## Distribution of proteins across cytoplasmic, nuclear, mitochondrial and membrane fractions of lactate-treated human HCT116 cells (rows 1–123 of 1731)

HCT116 colon carcinoma cells grown with 25 mM sodium lactate for 48 hours were split into cytoplasmic, nuclear, mitochondrial and plasma membrane fractions. Three different commercial kits were used to make them. Each fraction was profiled by label-free mass spectrometry before lactylated peptides were enriched, which gives a view of where each protein sits in the cell.

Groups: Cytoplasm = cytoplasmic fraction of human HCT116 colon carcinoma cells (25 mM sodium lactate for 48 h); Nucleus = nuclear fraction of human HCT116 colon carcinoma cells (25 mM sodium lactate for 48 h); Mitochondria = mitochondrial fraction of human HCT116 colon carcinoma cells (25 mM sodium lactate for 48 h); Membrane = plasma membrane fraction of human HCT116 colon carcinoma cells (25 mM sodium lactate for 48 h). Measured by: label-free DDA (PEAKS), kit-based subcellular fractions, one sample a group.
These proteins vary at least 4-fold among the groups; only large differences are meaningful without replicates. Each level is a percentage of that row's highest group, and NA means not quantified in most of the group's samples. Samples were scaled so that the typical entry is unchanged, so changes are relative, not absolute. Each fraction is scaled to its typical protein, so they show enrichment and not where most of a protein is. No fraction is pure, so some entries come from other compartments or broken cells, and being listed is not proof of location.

Histone H4 (H4C1): Cytoplasm = <1, Nucleus = 100, Mitochondria = 6, Membrane = 1; ATP synthase F(1) complex subunit beta, mitochondrial (ATP5F1B): Cytoplasm = <1, Nucleus = 2, Mitochondria = 100, Membrane = 4; ATP synthase F(1) complex subunit alpha, mitochondrial (ATP5F1A): Cytoplasm = <1, Nucleus = 2, Mitochondria = 100, Membrane = 3; Prelamin-A/C (LMNA): Cytoplasm = <1, Nucleus = 100, Mitochondria = 1, Membrane = <1; Non-selective voltage-gated ion channel VDAC1 (VDAC1): Cytoplasm = <1, Nucleus = 1, Mitochondria = 100, Membrane = 5; Non-selective voltage-gated ion channel VDAC2 (VDAC2): Cytoplasm = <1, Nucleus = 2, Mitochondria = 100, Membrane = 4; Heterogeneous nuclear ribonucleoproteins A2/B1 (HNRNPA2B1): Cytoplasm = 2, Nucleus = 100, Mitochondria = 2, Membrane = 2; Prohibitin-2 (PHB2): Cytoplasm = NA, Nucleus = 7, Mitochondria = 100, Membrane = 3; Cytochrome b-c1 complex subunit 1, mitochondrial (UQCRC1): Cytoplasm = <1, Nucleus = 2, Mitochondria = 100, Membrane = 4; Heterogeneous nuclear ribonucleoprotein U (HNRNPU): Cytoplasm = 6, Nucleus = 100, Mitochondria = 6, Membrane = 4; Heterogeneous nuclear ribonucleoproteins C1/C2 (HNRNPC): Cytoplasm = 1, Nucleus = 100, Mitochondria = 1, Membrane = 1; Annexin A2 (ANXA2): Cytoplasm = 3, Nucleus = 56, Mitochondria = 5, Membrane = 100; Nucleophosmin (NPM1): Cytoplasm = 39, Nucleus = 100, Mitochondria = 6, Membrane = 27; Cytochrome b5 type B (CYB5B): Cytoplasm = <1, Nucleus = 1, Mitochondria = 100, Membrane = 16; Histone H2B type F-S (H2BC12L): Cytoplasm = <1, Nucleus = 100, Mitochondria = 11, Membrane = <1; MICOS complex subunit MIC60 (IMMT): Cytoplasm = NA, Nucleus = 3, Mitochondria = 100, Membrane = 3; Heterogeneous nuclear ribonucleoprotein L (HNRNPL): Cytoplasm = 3, Nucleus = 100, Mitochondria = 5, Membrane = 3; ATP synthase peripheral stalk subunit d, mitochondrial (ATP5PD): Cytoplasm = NA, Nucleus = 3, Mitochondria = 100, Membrane = 4; Heterogeneous nuclear ribonucleoprotein K (HNRNPK): Cytoplasm = 11, Nucleus = 100, Mitochondria = 42, Membrane = 12; Alpha-enolase (ENO1): Cytoplasm = 100, Nucleus = <1, Mitochondria = 10, Membrane = 24; ATP synthase peripheral stalk subunit OSCP, mitochondrial (ATP5PO): Cytoplasm = NA, Nucleus = 3, Mitochondria = 100, Membrane = 2; Histone H3.1 (H3C1): Cytoplasm = <1, Nucleus = 100, Mitochondria = 14, Membrane = 2; 60 kDa heat shock protein, mitochondrial (HSPD1): Cytoplasm = 33, Nucleus = 7, Mitochondria = 100, Membrane = 42; ATP-dependent RNA helicase A (DHX9): Cytoplasm = 6, Nucleus = 100, Mitochondria = 5, Membrane = 3; ATP synthase F(1) complex subunit delta, mitochondrial (ATP5F1D): Cytoplasm = <1, Nucleus = 1, Mitochondria = 100, Membrane = 3; Heterogeneous nuclear ribonucleoprotein A3 (HNRNPA3): Cytoplasm = 2, Nucleus = 100, Mitochondria = 2, Membrane = 2; ADP/ATP translocase 2 (SLC25A5): Cytoplasm = <1, Nucleus = 10, Mitochondria = 100, Membrane = 4; Neuroblast differentiation-associated protein AHNAK (AHNAK): Cytoplasm = 2, Nucleus = 12, Mitochondria = 16, Membrane = 100.
Interleukin enhancer-binding factor 3 (ILF3): Cytoplasm = 5, Nucleus = 100, Mitochondria = 2, Membrane = 3; Histone H3.2 (H3C15): Cytoplasm = <1, Nucleus = 100, Mitochondria = 22, Membrane = 3; Polypyrimidine tract-binding protein 1 (PTBP1): Cytoplasm = 10, Nucleus = 100, Mitochondria = 8, Membrane = 15; DNA-dependent protein kinase catalytic subunit (PRKDC): Cytoplasm = 16, Nucleus = 100, Mitochondria = 26, Membrane = 30; Stomatin-like protein 2, mitochondrial (STOML2): Cytoplasm = <1, Nucleus = 2, Mitochondria = 100, Membrane = 3; Cytochrome c oxidase subunit 2 (MT-CO2): Cytoplasm = NA, Nucleus = <1, Mitochondria = 100, Membrane = 4; Lamin-B1 (LMNB1): Cytoplasm = <1, Nucleus = 100, Mitochondria = <1, Membrane = <1; Matrin-3 (MATR3): Cytoplasm = 2, Nucleus = 100, Mitochondria = 2, Membrane = 2; Cytochrome c1, heme protein, mitochondrial (CYC1): Cytoplasm = NA, Nucleus = 3, Mitochondria = 100, Membrane = 4; Splicing factor, proline- and glutamine-rich (SFPQ): Cytoplasm = 4, Nucleus = 100, Mitochondria = 5, Membrane = 7; Glyceraldehyde-3-phosphate dehydrogenase (GAPDH): Cytoplasm = 100, Nucleus = 23, Mitochondria = 45, Membrane = 76; DNA topoisomerase 1 (TOP1): Cytoplasm = 3, Nucleus = 100, Mitochondria = 10, Membrane = 4; Plectin (PLEC): Cytoplasm = 26, Nucleus = 100, Mitochondria = 21, Membrane = 6; Fatty acid synthase (FASN): Cytoplasm = 100, Nucleus = 10, Mitochondria = 86, Membrane = 80; Sideroflexin-1 (SFXN1): Cytoplasm = NA, Nucleus = <1, Mitochondria = 100, Membrane = 3; Histone H3.3 (H3-3A): Cytoplasm = <1, Nucleus = 100, Mitochondria = 14, Membrane = 2; Pre-mRNA-processing-splicing factor 8 (PRPF8): Cytoplasm = 5, Nucleus = 100, Mitochondria = 2, Membrane = 1; Calnexin (CANX): Cytoplasm = 1, Nucleus = 5, Mitochondria = 100, Membrane = 38; Pyruvate kinase PKM (PKM): Cytoplasm = 100, Nucleus = 4, Mitochondria = 24, Membrane = 58; Mitochondrial proton/calcium exchanger protein (LETM1): Cytoplasm = NA, Nucleus = 6, Mitochondria = 100, Membrane = 2; Nucleolin (NCL): Cytoplasm = 68, Nucleus = 100, Mitochondria = 15, Membrane = 37; Heterogeneous nuclear ribonucleoprotein M (HNRNPM): Cytoplasm = 15, Nucleus = 100, Mitochondria = 22, Membrane = 21; Keratin, type I cytoskeletal 19 (KRT19): Cytoplasm = 63, Nucleus = 100, Mitochondria = 36, Membrane = 23; Non-POU domain-containing octamer-binding protein (NONO): Cytoplasm = 3, Nucleus = 100, Mitochondria = 5, Membrane = 7; Poly [ADP-ribose] polymerase 1 (PARP1): Cytoplasm = 4, Nucleus = 100, Mitochondria = 46, Membrane = 14; Lamin-B2 (LMNB2): Cytoplasm = NA, Nucleus = 100, Mitochondria = <1, Membrane = <1; Succinate dehydrogenase [ubiquinone] flavoprotein subunit, mitochondrial (SDHA): Cytoplasm = <1, Nucleus = NA, Mitochondria = 100, Membrane = 3; Histone H2A.Z (H2AZ1): Cytoplasm = <1, Nucleus = 100, Mitochondria = 19, Membrane = <1.
Cytochrome c oxidase subunit 6A1, mitochondrial (COX6A1): Cytoplasm = NA, Nucleus = NA, Mitochondria = 100, Membrane = 2; Cytochrome c oxidase subunit 4 isoform 1, mitochondrial (COX4I1): Cytoplasm = NA, Nucleus = <1, Mitochondria = 100, Membrane = 4; Triosephosphate isomerase (TPI1): Cytoplasm = 100, Nucleus = <1, Mitochondria = <1, Membrane = 27; Serine/arginine-rich splicing factor 1 (SRSF1): Cytoplasm = 17, Nucleus = 100, Mitochondria = 1, Membrane = 3; X-ray repair cross-complementing protein 6 (XRCC6): Cytoplasm = 29, Nucleus = 100, Mitochondria = 22, Membrane = 25; Complement component 1 Q subcomponent-binding protein, mitochondrial (C1QBP): Cytoplasm = 25, Nucleus = 21, Mitochondria = 100, Membrane = 19; Interleukin enhancer-binding factor 2 (ILF2): Cytoplasm = 5, Nucleus = 100, Mitochondria = 4, Membrane = 5; U5 small nuclear ribonucleoprotein 200 kDa helicase (SNRNP200): Cytoplasm = 7, Nucleus = 100, Mitochondria = 1, Membrane = 2; FACT complex subunit SPT16 (SUPT16H): Cytoplasm = 2, Nucleus = 100, Mitochondria = 8, Membrane = 6; Elongation factor Tu, mitochondrial (TUFM): Cytoplasm = 7, Nucleus = 18, Mitochondria = 100, Membrane = 18; Protein disulfide-isomerase (P4HB): Cytoplasm = 50, Nucleus = 5, Mitochondria = 11, Membrane = 100; Heterogeneous nuclear ribonucleoprotein R (HNRNPR): Cytoplasm = 3, Nucleus = 100, Mitochondria = 2, Membrane = 2; Splicing factor 3B subunit 1 (SF3B1): Cytoplasm = 7, Nucleus = 100, Mitochondria = 5, Membrane = <1; ATP synthase F(0) complex subunit g, mitochondrial (ATP5MG): Cytoplasm = NA, Nucleus = 3, Mitochondria = 100, Membrane = 3; Heat shock protein HSP 90-alpha (HSP90AA1): Cytoplasm = 100, Nucleus = 4, Mitochondria = 52, Membrane = 55; Heat shock protein HSP 90-beta (HSP90AB1): Cytoplasm = 75, Nucleus = 13, Mitochondria = 97, Membrane = 100; Heterogeneous nuclear ribonucleoprotein D0 (HNRNPD): Cytoplasm = 7, Nucleus = 100, Mitochondria = 4, Membrane = 7; Peptidyl-prolyl cis-trans isomerase A (PPIA): Cytoplasm = 100, Nucleus = 7, Mitochondria = 31, Membrane = 46; Probable ATP-dependent RNA helicase DDX5 (DDX5): Cytoplasm = 7, Nucleus = 100, Mitochondria = 11, Membrane = 8; Heterogeneous nuclear ribonucleoprotein Q (SYNCRIP): Cytoplasm = 10, Nucleus = 100, Mitochondria = 5, Membrane = 9; Mitochondrial inner membrane m-AAA protease component AFG3L2 (AFG3L2): Cytoplasm = NA, Nucleus = 4, Mitochondria = 100, Membrane = 1; Tricarboxylate transport protein, mitochondrial (SLC25A1): Cytoplasm = NA, Nucleus = 14, Mitochondria = 100, Membrane = 2; Histone H3-7 (H3-7): Cytoplasm = <1, Nucleus = 100, Mitochondria = 7, Membrane = 2; OCIA domain-containing protein 1 (OCIAD1): Cytoplasm = NA, Nucleus = 2, Mitochondria = 100, Membrane = 3; Serine/threonine-protein phosphatase PGAM5, mitochondrial (PGAM5): Cytoplasm = NA, Nucleus = 8, Mitochondria = 100, Membrane = 3; Ezrin (EZR): Cytoplasm = 32, Nucleus = 21, Mitochondria = 10, Membrane = 100; Nucleolar protein 56 (NOP56): Cytoplasm = 2, Nucleus = 100, Mitochondria = 2, Membrane = <1; A-kinase anchor protein 12 (AKAP12): Cytoplasm = 72, Nucleus = <1, Mitochondria = 24, Membrane = 100.
FACT complex subunit SSRP1 (SSRP1): Cytoplasm = 2, Nucleus = 100, Mitochondria = 11, Membrane = 7; Prosaposin (PSAP): Cytoplasm = 5, Nucleus = NA, Mitochondria = 14, Membrane = 100; Endoplasmin (HSP90B1): Cytoplasm = 49, Nucleus = 6, Mitochondria = 27, Membrane = 100; Leucine-rich PPR motif-containing protein, mitochondrial (LRPPRC): Cytoplasm = 19, Nucleus = 6, Mitochondria = 100, Membrane = 22; Elongation factor 2 (EEF2): Cytoplasm = 94, Nucleus = 24, Mitochondria = 100, Membrane = 73; Trifunctional enzyme subunit alpha, mitochondrial (HADHA): Cytoplasm = 5, Nucleus = 11, Mitochondria = 100, Membrane = 7; Peroxiredoxin-1 (PRDX1): Cytoplasm = 55, Nucleus = 12, Mitochondria = 100, Membrane = 99; Splicing factor 3B subunit 2 (SF3B2): Cytoplasm = 8, Nucleus = 100, Mitochondria = 5, Membrane = 2; Integrin beta-1 (ITGB1): Cytoplasm = 3, Nucleus = 2, Mitochondria = 38, Membrane = 100; Annexin A1 (ANXA1): Cytoplasm = 14, Nucleus = 24, Mitochondria = 16, Membrane = 100; Regulator of chromosome condensation (RCC1): Cytoplasm = 2, Nucleus = 100, Mitochondria = 4, Membrane = 2; rRNA 2'-O-methyltransferase fibrillarin (FBL): Cytoplasm = 5, Nucleus = 100, Mitochondria = 3, Membrane = 1; 116 kDa U5 small nuclear ribonucleoprotein component (EFTUD2): Cytoplasm = 7, Nucleus = 100, Mitochondria = 1, Membrane = 2; Sodium/potassium-transporting ATPase subunit alpha-1 (ATP1A1): Cytoplasm = 2, Nucleus = 2, Mitochondria = 35, Membrane = 100; Catenin alpha-1 (CTNNA1): Cytoplasm = 2, Nucleus = 9, Mitochondria = 32, Membrane = 100; Calreticulin (CALR): Cytoplasm = 54, Nucleus = 5, Mitochondria = 10, Membrane = 100; Macrophage migration inhibitory factor (MIF): Cytoplasm = 100, Nucleus = 1, Mitochondria = 13, Membrane = 24; Cytochrome b-c1 complex subunit 7 (UQCRB): Cytoplasm = NA, Nucleus = 2, Mitochondria = 100, Membrane = 2; Ras GTPase-activating-like protein IQGAP1 (IQGAP1): Cytoplasm = 17, Nucleus = 19, Mitochondria = 10, Membrane = 100; Clathrin heavy chain 1 (CLTC): Cytoplasm = 53, Nucleus = 34, Mitochondria = 16, Membrane = 100; Splicing factor 3B subunit 3 (SF3B3): Cytoplasm = 7, Nucleus = 100, Mitochondria = 7, Membrane = 2; Calmodulin-2 (CALM2): Cytoplasm = <1, Nucleus = 2, Mitochondria = 10, Membrane = 100; NADH dehydrogenase [ubiquinone] flavoprotein 1, mitochondrial (NDUFV1): Cytoplasm = <1, Nucleus = 10, Mitochondria = 100, Membrane = 2; Dolichyl-diphosphooligosaccharide--protein glycosyltransferase subunit 1 (RPN1): Cytoplasm = <1, Nucleus = 42, Mitochondria = 100, Membrane = 36; ELAV-like protein 1 (ELAVL1): Cytoplasm = 2, Nucleus = 100, Mitochondria = 1, Membrane = 2; Galectin-1 (LGALS1): Cytoplasm = 100, Nucleus = 12, Mitochondria = 13, Membrane = 68; Peptidyl-prolyl cis-trans isomerase B (PPIB): Cytoplasm = 8, Nucleus = 100, Mitochondria = 19, Membrane = 26; Ribosomal L1 domain-containing protein 1 (RSL1D1): Cytoplasm = 4, Nucleus = 100, Mitochondria = 6, Membrane = 4.
Double-stranded RNA-specific adenosine deaminase (ADAR): Cytoplasm = 1, Nucleus = 100, Mitochondria = <1, Membrane = <1; Basigin (BSG): Cytoplasm = 1, Nucleus = <1, Mitochondria = 22, Membrane = 100; Pre-mRNA-processing factor 19 (PRPF19): Cytoplasm = 7, Nucleus = 100, Mitochondria = 2, Membrane = 3; Mitochondrial carrier homolog 2 (MTCH2): Cytoplasm = NA, Nucleus = 1, Mitochondria = 100, Membrane = 5; Small nuclear ribonucleoprotein Sm D2 (SNRPD2): Cytoplasm = 12, Nucleus = 100, Mitochondria = 12, Membrane = 2; Alpha-actinin-4 (ACTN4): Cytoplasm = 57, Nucleus = 26, Mitochondria = 9, Membrane = 100; Acylglycerol kinase, mitochondrial (AGK): Cytoplasm = NA, Nucleus = 8, Mitochondria = 100, Membrane = 1; Serine/arginine-rich splicing factor 3 (SRSF3): Cytoplasm = 5, Nucleus = 100, Mitochondria = 24, Membrane = 2; L-lactate dehydrogenase A chain (LDHA): Cytoplasm = 100, Nucleus = <1, Mitochondria = 10, Membrane = 41; THO complex subunit 4 (ALYREF): Cytoplasm = 7, Nucleus = 100, Mitochondria = 4, Membrane = 9; NADH dehydrogenase [ubiquinone] iron-sulfur protein 2, mitochondrial (NDUFS2): Cytoplasm = NA, Nucleus = 6, Mitochondria = 100, Membrane = 2.

Histones, lamin A/C, hnRNPs and nuclear pore proteins peak in the nuclear fraction, and ATP synthase subunits, VDACs and prohibitin-2 peak in the mitochondrial one. AHNAK, annexin A2 and the lactate transporter MCT1 peak in the membrane fraction, and alpha-enolase in the cytoplasm. The fractions came from different kits and overlap partly; transketolase, for example, is nearly as high in the mitochondrial fraction as in the cytoplasmic one.